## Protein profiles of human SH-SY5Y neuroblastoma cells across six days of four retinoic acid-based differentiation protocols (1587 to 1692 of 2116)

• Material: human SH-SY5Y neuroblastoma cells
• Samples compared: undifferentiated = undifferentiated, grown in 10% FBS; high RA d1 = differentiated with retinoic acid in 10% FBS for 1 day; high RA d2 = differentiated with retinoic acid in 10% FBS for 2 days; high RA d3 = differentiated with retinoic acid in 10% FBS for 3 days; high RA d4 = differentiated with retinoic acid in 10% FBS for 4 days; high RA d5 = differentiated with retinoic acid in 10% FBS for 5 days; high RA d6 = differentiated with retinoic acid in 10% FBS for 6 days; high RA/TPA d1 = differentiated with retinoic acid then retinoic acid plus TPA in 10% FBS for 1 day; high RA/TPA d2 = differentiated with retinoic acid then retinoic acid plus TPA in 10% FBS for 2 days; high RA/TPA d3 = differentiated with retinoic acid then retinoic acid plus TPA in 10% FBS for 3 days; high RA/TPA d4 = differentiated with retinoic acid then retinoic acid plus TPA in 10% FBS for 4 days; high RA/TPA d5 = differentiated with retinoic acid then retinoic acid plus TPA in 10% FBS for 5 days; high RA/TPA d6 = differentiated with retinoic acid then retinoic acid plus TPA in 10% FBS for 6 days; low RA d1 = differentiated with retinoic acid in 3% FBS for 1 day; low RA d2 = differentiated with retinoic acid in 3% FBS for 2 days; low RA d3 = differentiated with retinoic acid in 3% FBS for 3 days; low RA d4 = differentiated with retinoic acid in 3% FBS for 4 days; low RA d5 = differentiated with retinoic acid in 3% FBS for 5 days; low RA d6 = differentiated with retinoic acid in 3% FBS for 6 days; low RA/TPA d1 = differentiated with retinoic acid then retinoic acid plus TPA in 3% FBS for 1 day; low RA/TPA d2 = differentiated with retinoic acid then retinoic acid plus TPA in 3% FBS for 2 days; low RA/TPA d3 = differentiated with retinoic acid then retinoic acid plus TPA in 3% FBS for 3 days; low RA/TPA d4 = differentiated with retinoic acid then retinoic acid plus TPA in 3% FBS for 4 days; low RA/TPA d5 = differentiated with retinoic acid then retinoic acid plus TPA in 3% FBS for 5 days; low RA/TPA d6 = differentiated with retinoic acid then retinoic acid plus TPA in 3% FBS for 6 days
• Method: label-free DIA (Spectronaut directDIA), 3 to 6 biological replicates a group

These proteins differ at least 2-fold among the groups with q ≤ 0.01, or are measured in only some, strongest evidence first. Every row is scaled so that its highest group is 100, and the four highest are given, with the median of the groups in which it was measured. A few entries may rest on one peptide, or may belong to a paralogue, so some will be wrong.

• OPTN (Optineurin): high RA/TPA d5 (100), low RA/TPA d6 (100), high RA/TPA d4 (87), high RA/TPA d6 (84), median of 25 (58)
• SEMA4C (Semaphorin-4C): low RA d6 (100), high RA/TPA d5 (90), high RA/TPA d4 (88), low RA/TPA d4 (83), median of 25 (55)
• RPL34 (Large ribosomal subunit protein eL34): undifferentiated (100), low RA/TPA d1 (79), high RA/TPA d1 (77), low RA d6 (76), median of 25 (63)
• KIF15 (Kinesin-like protein KIF15): high RA/TPA d1 (100), undifferentiated (96), high RA/TPA d5 (91), high RA d1 (91), median of 25 (68)
• MT2A (Metallothionein-2): high RA/TPA d4 (100), high RA d1 (97), low RA/TPA d4 (93), high RA/TPA d1 (93), median of 25 (59)
• NOC4L (Nucleolar complex protein 4 homolog): high RA d5 (100), high RA d1 (96), low RA d1 (95), high RA d6 (87), median of 25 (66)
• POLR1H (DNA-directed RNA polymerase I subunit RPA12): undifferentiated (100), high RA/TPA d1 (99), high RA d1 (97), high RA d4 (90), median of 25 (66)
• ARK2N (Protein ARK2N): high RA/TPA d4 (100), high RA d1 (95), low RA/TPA d4 (89), undifferentiated (86), median of 25 (75)
• HECTD1 (E3 ubiquitin-protein ligase HECTD1): high RA d1 (100), high RA d4 (96), high RA d5 (92), high RA d2 (90), median of 25 (74)
• UBE2J1 (Ubiquitin-conjugating enzyme E2 J1): low RA/TPA d2 (100), high RA d3 (84), low RA/TPA d4 (80), low RA d6 (80), median of 25 (73)
• SMARCA5 (SWI/SNF-related matrix-associated actin-dependent regulator of chromatin subfamily A member 5): high RA d5 (100), low RA d6 (99), high RA d6 (97), high RA/TPA d6 (90), median of 25 (62)
• GIGYF2 (GRB10-interacting GYF protein 2): undifferentiated (100), high RA d3 (81), high RA d4 (81), high RA d1 (80), median of 25 (71)
• YIPF4 (Protein YIPF4): low RA d6 (100), high RA d6 (95), high RA d5 (93), low RA/TPA d4 (78), median of 25 (64)
• SETD7 (Histone-lysine N-methyltransferase SETD7): low RA/TPA d4 (100), low RA/TPA d6 (95), high RA/TPA d4 (87), low RA/TPA d5 (80), median of 25 (42)
• GALNT2 (Polypeptide N-acetylgalactosaminyltransferase 2): low RA d6 (100), high RA d6 (97), low RA d5 (76), low RA d2 (68), median of 25 (54)
• PRMT3 (Protein arginine N-methyltransferase 3): undifferentiated (100), high RA d1 (95), low RA/TPA d2 (92), high RA/TPA d1 (90), median of 25 (68)
• ZNHIT2 (Zinc finger HIT domain-containing protein 2): low RA/TPA d6 (100), low RA/TPA d4 (79), low RA/TPA d5 (69), high RA/TPA d4 (64), median of 25 (41)
• JTB (Protein JTB): high RA d5 (100), high RA d6 (89), high RA d1 (83), low RA d1 (76), median of 25 (63)
• ATP5PD (ATP synthase peripheral stalk subunit d, mitochondrial): low RA/TPA d1 (100), low RA d1 (89), high RA/TPA d1 (85), high RA d4 (78), median of 25 (52)
• FSD1L (FSD1-like protein): low RA/TPA d4 (100), low RA d4 (81), low RA/TPA d5 (77), low RA d3 (76), median of 25 (51)
• TRIM3 (Tripartite motif-containing protein 3): high RA/TPA d6 (100), high RA d3 (93), low RA d3 (90), high RA/TPA d5 (90), median of 25 (69)
• SPCS1 (Signal peptidase complex subunit 1): high RA d3 (100), high RA d6 (97), low RA d1 (73), high RA/TPA d2 (69), median of 25 (49)
• ERLIN1 (Erlin-1): high RA d3 (100), high RA d6 (83), high RA/TPA d6 (55), low RA d1 (50), median of 25 (36)
• RHOC (Rho-related GTP-binding protein RhoC): high RA d3 (100), high RA/TPA d6 (91), low RA/TPA d6 (76), high RA d6 (72), median of 25 (45)
• PPM1F (Protein phosphatase 1F): low RA/TPA d1 (100), high RA/TPA d1 (85), undifferentiated (83), low RA/TPA d3 (83), median of 25 (69)
• ZNF330 (Zinc finger protein 330): undifferentiated (100), high RA d1 (96), high RA d2 (90), high RA d3 (89), median of 25 (70)
• ABCC1 (Multidrug resistance-associated protein 1): high RA d3 (100), high RA d6 (66), low RA d1 (66), high RA/TPA d3 (64), median of 25 (48)
• ACTR6 (Actin-related protein 6): high RA d1 (100), low RA/TPA d1 (97), low RA/TPA d4 (91), high RA d4 (86), median of 25 (68)
• PRPF8 (Pre-mRNA-processing-splicing factor 8): high RA d5 (100), high RA/TPA d6 (99), high RA/TPA d5 (89), undifferentiated (86), median of 25 (71)
• CLYBL (Citramalyl-CoA lyase, mitochondrial): high RA/TPA d6 (100), low RA d3 (91), low RA/TPA d6 (90), high RA d6 (85), median of 25 (74)
• URM1 (Ubiquitin-related modifier 1): low RA/TPA d4 (100), low RA/TPA d1 (89), high RA d1 (77), high RA/TPA d1 (71), median of 25 (55)
• AIRIM (AFG2-interacting ribosome maturation factor): low RA/TPA d6 (100), undifferentiated (99), low RA/TPA d3 (97), low RA/TPA d5 (82), median of 25 (58)
• MORF4L1 (Mortality factor 4-like protein 1): high RA d5 (100), high RA d1 (91), low RA d6 (85), high RA/TPA d4 (78), median of 25 (62)
• NDUFB5 (NADH dehydrogenase [ubiquinone] 1 beta subcomplex subunit 5, mitochondrial): high RA d3 (100), low RA d1 (89), high RA d6 (83), high RA d1 (78), median of 25 (60)
• ROMO1 (Reactive oxygen species modulator 1): high RA d3 (100), high RA d6 (97), low RA/TPA d5 (81), low RA/TPA d3 (80), median of 25 (58)
• PPP1R11 (E3 ubiquitin-protein ligase PPP1R11): low RA/TPA d4 (100), low RA/TPA d2 (96), low RA/TPA d3 (92), low RA d4 (87), median of 25 (62)
• ADAM17 (Disintegrin and metalloproteinase domain-containing protein 17): high RA d6 (100), high RA d4 (77), low RA/TPA d1 (71), low RA d2 (71), median of 25 (56)
• PTTG1IP (Pituitary tumor-transforming gene 1 protein-interacting protein): high RA d5 (100), high RA d6 (100), low RA d2 (82), high RA d2 (73), median of 25 (56)
• TYSND1 (Peroxisomal leader peptide-processing protease): high RA/TPA d2 (100), low RA/TPA d1 (95), low RA d2 (90), high RA d3 (78), median of 25 (61)
• NFS1 (Cysteine desulfurase): high RA d6 (100), high RA/TPA d2 (77), low RA/TPA d1 (76), high RA/TPA d6 (74), median of 25 (64)
• DHRS4 (Dehydrogenase/reductase SDR family member 4): high RA d4 (100), high RA d6 (94), low RA/TPA d1 (93), low RA/TPA d3 (76), median of 25 (63)
• MOV10 (Helicase MOV-10): low RA d5 (100), high RA d6 (89), high RA/TPA d6 (88), high RA/TPA d3 (86), median of 25 (75)
• ATP5F1A (ATP synthase F(1) complex subunit alpha, mitochondrial): high RA d6 (100), high RA d4 (98), high RA/TPA d6 (86), low RA/TPA d6 (83), median of 25 (74)
• LIG3 (DNA ligase 3): high RA/TPA d6 (100), high RA d6 (91), high RA/TPA d5 (90), high RA d5 (86), median of 25 (64)
• NOP10 (H/ACA ribonucleoprotein complex subunit 3): low RA/TPA d1 (100), undifferentiated (98), high RA d3 (96), low RA d1 (91), median of 25 (70)
• CHRAC1 (Chromatin accessibility complex protein 1): high RA/TPA d1 (100), low RA/TPA d1 (65), high RA d1 (64), high RA d2 (63), median of 25 (52)
• SMARCA4 (SWI/SNF-related matrix-associated actin-dependent regulator of chromatin subfamily A member 4): low RA d6 (100), high RA/TPA d6 (90), high RA d6 (88), high RA d5 (88), median of 25 (64)
• LRRC4B (Leucine-rich repeat-containing protein 4B): low RA d2 (100), high RA d6 (88), low RA d6 (80), high RA d3 (76), median of 25 (57)
• RPL14 (Large ribosomal subunit protein eL14): undifferentiated (100), high RA d6 (87), low RA d6 (78), low RA/TPA d5 (78), median of 25 (64)
• NT5DC2 (5'-nucleotidase domain-containing protein 2): high RA d6 (100), low RA/TPA d5 (96), low RA/TPA d6 (86), low RA d2 (85), median of 25 (72)
• MCM3AP (Germinal-center associated nuclear protein): high RA/TPA d6 (100), high RA d6 (94), high RA d5 (88), low RA d6 (85), median of 25 (57)
• DHX8 (ATP-dependent RNA helicase DHX8): high RA d5 (100), high RA/TPA d5 (78), high RA/TPA d6 (76), high RA/TPA d4 (75), median of 25 (57)
• PGK2 (Phosphoglycerate kinase 2): high RA/TPA d6 (100), high RA d3 (81), high RA d4 (66), low RA d3 (63), median of 25 (41)
• SDF4 (45 kDa calcium-binding protein): high RA d6 (100), high RA d5 (89), high RA/TPA d5 (79), low RA/TPA d5 (76), median of 25 (63)
• ARL6IP1 (ADP-ribosylation factor-like protein 6-interacting protein 1): high RA d3 (100), high RA d5 (62), high RA d6 (62), high RA/TPA d6 (62), median of 25 (33)
• CMC1 (COX assembly mitochondrial protein homolog): high RA d6 (100), high RA/TPA d6 (84), low RA d3 (81), low RA d6 (75), median of 25 (56)
• BAG3 (BAG family molecular chaperone regulator 3): high RA/TPA d4 (100), high RA d4 (97), high RA/TPA d5 (85), high RA/TPA d1 (75), median of 22 (60)
• GABPB1 (GA-binding protein subunit beta-1): low RA d1 (100), undifferentiated (94), high RA d2 (79), high RA/TPA d4 (59), median of 25 (44)
• MTCH1 (Mitochondrial carrier homolog 1): high RA d3 (100), high RA d5 (92), high RA d6 (83), high RA d4 (78), median of 25 (40)
• GAS6 (Growth arrest-specific protein 6): high RA d6 (100), high RA/TPA d6 (86), high RA d5 (66), low RA d6 (57), median of 8 (52)
• ZNF24 (Zinc finger protein 24): high RA d5 (100), high RA d1 (96), high RA d3 (85), high RA/TPA d5 (84), median of 25 (63)
• CHML (Rab proteins geranylgeranyltransferase component A 2): high RA/TPA d1 (100), low RA/TPA d1 (86), high RA d2 (85), undifferentiated (84), median of 25 (68)
• WRAP53 (Telomerase Cajal body protein 1): high RA/TPA d1 (100), low RA d5 (99), low RA/TPA d1 (90), high RA d1 (81), median of 25 (69)
• NUDT1 (Oxidized purine nucleoside triphosphate hydrolase): high RA/TPA d3 (100), low RA d5 (86), high RA/TPA d1 (82), low RA d3 (75), median of 25 (55)
• SLC38A10 (Solute carrier family 38 member 10): high RA d6 (100), high RA d3 (90), low RA d5 (80), high RA d4 (75), median of 25 (45)
• TMPO (Lamina-associated polypeptide 2, isoforms beta/gamma): high RA d3 (100), low RA d1 (84), undifferentiated (52), high RA d4 (50), median of 25 (40)
• HAX1 (HCLS1-associated protein X-1): low RA/TPA d1 (100), low RA d1 (91), high RA d6 (85), high RA/TPA d1 (82), median of 25 (68)
• GOLGB1 (Golgin subfamily B member 1): high RA d6 (100), high RA d5 (79), high RA/TPA d6 (76), low RA d5 (75), median of 25 (62)
• MBLAC2 (Acyl-coenzyme A thioesterase MBLAC2): high RA d6 (100), low RA d6 (90), low RA d1 (87), low RA d3 (80), median of 25 (73)
• DIMT1 (Dimethyladenosine transferase): undifferentiated (100), low RA d1 (91), high RA d1 (84), low RA/TPA d4 (80), median of 25 (63)
• ATL2 (Atlastin-2): high RA d3 (100), high RA d6 (89), high RA/TPA d6 (69), low RA d1 (65), median of 25 (40)
• SNX7 (Sorting nexin-7): high RA/TPA d5 (100), low RA/TPA d6 (91), high RA/TPA d6 (85), low RA/TPA d5 (81), median of 25 (53)
• P3H4 (Endoplasmic reticulum protein SC65): high RA/TPA d5 (100), high RA/TPA d6 (95), high RA d6 (84), low RA/TPA d5 (78), median of 25 (63)
• UBE2A (Ubiquitin-conjugating enzyme E2 A): high RA/TPA d1 (100), undifferentiated (81), high RA/TPA d4 (79), high RA d4 (73), median of 25 (60)
• CCDC25 (Coiled-coil domain-containing protein 25): undifferentiated (100), low RA/TPA d1 (93), low RA d4 (84), low RA d3 (83), median of 25 (73)
• AKT1S1 (Proline-rich AKT1 substrate 1): undifferentiated (100), high RA/TPA d4 (90), high RA/TPA d1 (89), low RA/TPA d2 (79), median of 25 (69)
• ANK1 (Ankyrin-1): high RA d5 (100), high RA d4 (99), high RA/TPA d2 (95), high RA/TPA d3 (93), median of 25 (74)
• PCK2 (Phosphoenolpyruvate carboxykinase [GTP], mitochondrial): high RA d6 (100), high RA d3 (94), high RA/TPA d6 (93), low RA/TPA d1 (90), median of 25 (74)
• PRKAA1 (5'-AMP-activated protein kinase catalytic subunit alpha-1): high RA/TPA d6 (100), low RA d6 (97), high RA d6 (90), high RA/TPA d5 (90), median of 25 (72)
• GOLM2 (Protein GOLM2): high RA d5 (100), high RA d6 (96), low RA d6 (87), high RA d2 (72), median of 25 (54)
• RAB3D (Ras-related protein Rab-3D): low RA d6 (100), high RA d5 (77), high RA d1 (76), high RA/TPA d5 (75), median of 25 (57)
• PBX3 (Pre-B-cell leukemia transcription factor 3): high RA d6 (100), high RA/TPA d6 (90), low RA d6 (89), low RA d5 (87), median of 25 (68)
• OPA3 (Optic atrophy 3 protein): high RA d4 (100), high RA d6 (94), low RA d5 (92), low RA d6 (91), median of 25 (72)
• RLIG1 (RNA ligase 1): undifferentiated (100), high RA d1 (100), high RA/TPA d1 (75), low RA d1 (74), median of 25 (59)
• PCYOX1L (Prenylcysteine oxidase 1-like): low RA/TPA d6 (100), low RA d6 (92), high RA d6 (79), high RA/TPA d6 (75), median of 25 (65)
• IQGAP1 (Ras GTPase-activating-like protein IQGAP1): high RA d3 (100), high RA/TPA d6 (98), high RA/TPA d5 (87), low RA d6 (86), median of 25 (68)
• ARAP3 (Arf-GAP with Rho-GAP domain, ANK repeat and PH domain-containing protein 3): high RA d3 (100), low RA d2 (91), low RA d3 (90), high RA d2 (89), median of 25 (72)
• CASP7 (Caspase-7): high RA/TPA d5 (100), low RA d6 (94), low RA/TPA d6 (83), low RA/TPA d4 (78), median of 25 (58)
• RMDN3 (Regulator of microtubule dynamics protein 3): high RA d6 (100), high RA d5 (98), low RA d6 (97), high RA/TPA d2 (83), median of 25 (62)
• ETFDH (Electron transfer flavoprotein-ubiquinone oxidoreductase, mitochondrial): high RA d6 (100), high RA d4 (92), high RA/TPA d6 (84), low RA/TPA d3 (81), median of 25 (73)
• SH3PXD2B (SH3 and PX domain-containing protein 2B): high RA/TPA d6 (100), high RA/TPA d5 (88), low RA/TPA d6 (87), low RA d6 (81), median of 25 (59)
• CETN2 (Centrin-2): low RA/TPA d1 (100), low RA/TPA d3 (88), high RA/TPA d1 (87), low RA/TPA d2 (84), median of 25 (65)
• MTR (Methionine synthase): high RA/TPA d4 (100), low RA/TPA d2 (98), high RA/TPA d1 (95), high RA d2 (90), median of 25 (76)
• PPP1R13L (RelA-associated inhibitor): low RA/TPA d3 (100), low RA/TPA d2 (96), high RA/TPA d3 (96), low RA d4 (94), median of 25 (80)
• PDP1 ([Pyruvate dehydrogenase [acetyl-transferring]]-phosphatase 1, mitochondrial): high RA d4 (100), low RA/TPA d6 (94), high RA/TPA d6 (90), high RA d6 (90), median of 25 (69)
• RIOX2 (Ribosomal oxygenase 2): high RA d1 (100), high RA d3 (76), high RA/TPA d6 (70), low RA/TPA d1 (70), median of 25 (52)
• MCCC2 (Methylcrotonoyl-CoA carboxylase beta chain, mitochondrial): high RA d6 (100), high RA d4 (99), low RA/TPA d1 (97), low RA d1 (93), median of 25 (75)
• PSAP (Prosaposin): low RA d6 (100), high RA d6 (88), low RA d5 (82), low RA/TPA d5 (79), median of 25 (73)
• UBAP2 (Ubiquitin-associated protein 2): high RA d1 (100), high RA/TPA d5 (96), high RA/TPA d4 (94), undifferentiated (93), median of 25 (71)
• PYCR2 (Pyrroline-5-carboxylate reductase 2): high RA d6 (100), high RA d4 (87), high RA/TPA d6 (85), low RA/TPA d6 (84), median of 25 (72)
• ABHD10 (Palmitoyl-protein thioesterase ABHD10, mitochondrial): high RA d4 (100), high RA d6 (99), high RA d3 (95), low RA/TPA d6 (88), median of 25 (78)
• ZDHHC13 (Palmitoyltransferase ZDHHC13): low RA d6 (100), high RA/TPA d5 (81), high RA d6 (80), high RA d2 (60), median of 25 (50)
• NUDT6 (Nucleoside diphosphate-linked moiety X motif 6): high RA d6 (100), high RA d4 (97), low RA d6 (85), low RA d4 (83), median of 25 (68)
• PSMG1 (Proteasome assembly chaperone 1): high RA/TPA d1 (100), high RA d1 (97), high RA/TPA d4 (95), undifferentiated (94), median of 25 (69)
• SHPK (Sedoheptulokinase): low RA/TPA d1 (100), high RA/TPA d3 (93), low RA/TPA d2 (90), undifferentiated (89), median of 25 (74)
• ACOT13 (Acyl-coenzyme A thioesterase 13): high RA d6 (100), high RA/TPA d6 (88), high RA d4 (86), low RA d6 (84), median of 25 (73)